# Day and night plasma metabolites in db/db diabetic and db/m control mice (reversed-phase, negative mode)

EDTA plasma was taken by cardiac puncture from 10-month-old male mice at a mid-light time point (ZT5, when mice mostly rest) and a mid-dark time point (ZT17, when they are active and feed). db/db mice carry a mutation in the leptin receptor that makes them obese and type 2 diabetic, and heterozygous db/m mice are lean controls. The animals ate standard chow freely, and metabolites were measured by untargeted UPLC-MS/MS.

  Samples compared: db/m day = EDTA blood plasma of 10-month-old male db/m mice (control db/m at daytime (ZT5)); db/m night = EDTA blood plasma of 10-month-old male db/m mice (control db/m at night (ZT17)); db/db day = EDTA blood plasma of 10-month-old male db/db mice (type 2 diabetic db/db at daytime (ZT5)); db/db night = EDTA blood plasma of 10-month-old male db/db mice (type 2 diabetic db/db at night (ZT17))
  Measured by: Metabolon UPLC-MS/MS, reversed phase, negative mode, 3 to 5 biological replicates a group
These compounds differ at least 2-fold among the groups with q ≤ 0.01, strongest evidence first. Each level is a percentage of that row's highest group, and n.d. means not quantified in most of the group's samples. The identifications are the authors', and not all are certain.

| name | db/m day | db/m night | db/db day | db/db night |
| --- | --- | --- | --- | --- |
| Methyl glucopyranoside | 73 | 100 | 2 | 2 |
| 1,5-Anhydroglucitol | 90 | 100 | 3 | <1 |
| Dihydrocaffeic acid sulfate | 3 | 6 | 6 | 100 |
| Indoxyl glucuronide | 42 | 100 | 13 | 10 |
| Xanthurenic acid | 52 | 100 | 8 | 37 |
| MG 16:1 | 9 | 20 | 9 | 100 |
| Taurocholic acid | 9 | 8 | 100 | 54 |
| Phenylpropionylglycine | 72 | 100 | 9 | 20 |
| MG 18:1 | 12 | 29 | 29 | 100 |
| S-Methylglutathione | 40 | 11 | 100 | 48 |
| S-Adenosylhomocysteine | 21 | 100 | 10 | 19 |
| 3-(3-Hydroxyphenyl)propionic acid | 10 | 39 | 16 | 100 |
| Phenylacetic acid | 13 | 24 | 100 | 48 |
| 4-Hydroxybenzaldehyde | 17 | 73 | 13 | 100 |
| MG 18:3 | 17 | 81 | 14 | 100 |
| 3-(3-Hydroxyphenyl)propionic acid sulfate | 13 | 25 | 24 | 100 |
| Indoleacrylic acid | 22 | 34 | 85 | 100 |
| N-Oleoyltaurine | 33 | 17 | 100 | 75 |
| N-Acetylleucine | 24 | 50 | 20 | 100 |
| 3-Hydroxypropylmercapturic acid | 70 | 100 | 21 | 37 |
| N-Acetylcarnosine | 91 | 100 | 26 | 28 |
| Hydroquinone sulfate | 20 | 38 | 63 | 100 |
| LPG 18:0 | 19 | 22 | 100 | 37 |
| Propionylglycine | 62 | 100 | 22 | 40 |
| MG 18:2 | 19 | 70 | 23 | 100 |
| MG 20:3 | 25 | 33 | 33 | 100 |
| 2-Aminophenol sulfate | 26 | 81 | 47 | 100 |
| Uric acid | 30 | 44 | 100 | 100 |
| MG 20:4 | 24 | 52 | 44 | 100 |
| 2-(4-Hydroxyphenyl)propionic acid | 32 | 50 | 31 | 100 |
| 4-Pyridoxic acid | 33 | 28 | 100 | 61 |
| Pantothenic acid | 36 | 61 | 78 | 100 |
| Equol sulfate | 72 | 100 | 29 | 31 |
| N-Acetylisoleucine | 35 | 43 | 47 | 100 |
| FAD | 36 | 33 | 100 | 63 |
| FA 22:4 | 41 | 40 | 73 | 100 |
| FA 12:1;DC | 46 | 38 | 100 | 95 |
| Sebacic acid | 64 | 43 | 100 | 85 |
| FA 7:0 | 45 | 100 | 55 | 97 |

1,5-Anhydroglucitol is nearly undetectable in db/db plasma at both times, as expected when high blood glucose drives its loss in urine, and methyl glucopyranoside follows the same pattern. Several monoacylglycerols (16:1, 18:1, 18:2, 18:3, 20:3, 20:4) are highest in db/db mice at night, the feeding phase. Many other varying compounds are diet- or gut-microbe-derived phenolics, such as hydroxyphenylpropionic acids and their sulfates.